**Plasma triacylglycerols, diacylglycerols and cholesteryl esters in human nonalcoholic fatty liver disease stages**

Plasma from surgical patients was grouped by liver biopsy diagnosis: normal histology, steatosis, nonalcoholic steatohepatitis (NASH) or cirrhosis. Neutral lipids were measured by targeted mass spectrometry. Plasma cholesteryl esters are formed mainly by lecithin-cholesterol acyltransferase, an enzyme secreted by the liver, while triacylglycerols travel largely in liver-derived very-low-density lipoproteins.

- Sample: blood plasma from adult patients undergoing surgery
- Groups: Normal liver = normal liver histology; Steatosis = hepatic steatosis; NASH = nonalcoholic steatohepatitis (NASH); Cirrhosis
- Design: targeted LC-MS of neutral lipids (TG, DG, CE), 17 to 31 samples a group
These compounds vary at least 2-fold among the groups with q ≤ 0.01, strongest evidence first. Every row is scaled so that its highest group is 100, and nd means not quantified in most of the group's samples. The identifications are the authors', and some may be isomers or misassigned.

- CE 20:4: Normal liver = 91, Steatosis = 100, NASH = 63, Cirrhosis = 18
- DG 36:2: Normal liver = 41, Steatosis = 48, NASH = 100, Cirrhosis = 19
- DG 34:2: Normal liver = 43, Steatosis = 56, NASH = 100, Cirrhosis = 21
- DG 36:3: Normal liver = 32, Steatosis = 53, NASH = 100, Cirrhosis = 22
- TG 52:4: Normal liver = 66, Steatosis = 76, NASH = 100, Cirrhosis = 33
- TG 52:3: Normal liver = 64, Steatosis = 86, NASH = 100, Cirrhosis = 36
- CE 20:3: Normal liver = 100, Steatosis = 100, NASH = 33, Cirrhosis = 25
- CE 22:6: Normal liver = 73, Steatosis = 100, NASH = 35, Cirrhosis = 23
- TG 52:2: Normal liver = 45, Steatosis = 56, NASH = 100, Cirrhosis = 34
- CE 18:2: Normal liver = 98, Steatosis = 100, NASH = 68, Cirrhosis = 39
- TG 50:2: Normal liver = 43, Steatosis = 70, NASH = 100, Cirrhosis = 49
- TG 52:1: Normal liver = 70, Steatosis = 100, NASH = 96, Cirrhosis = 49

Cholesteryl esters such as CE 20:4, CE 20:3 and CE 22:6 are lowest in cirrhosis. This is consistent with reduced hepatic synthetic capacity. Diacylglycerols DG 34:2, 36:2 and 36:3 and several triacylglycerols peak in NASH, and all are lowest in cirrhosis.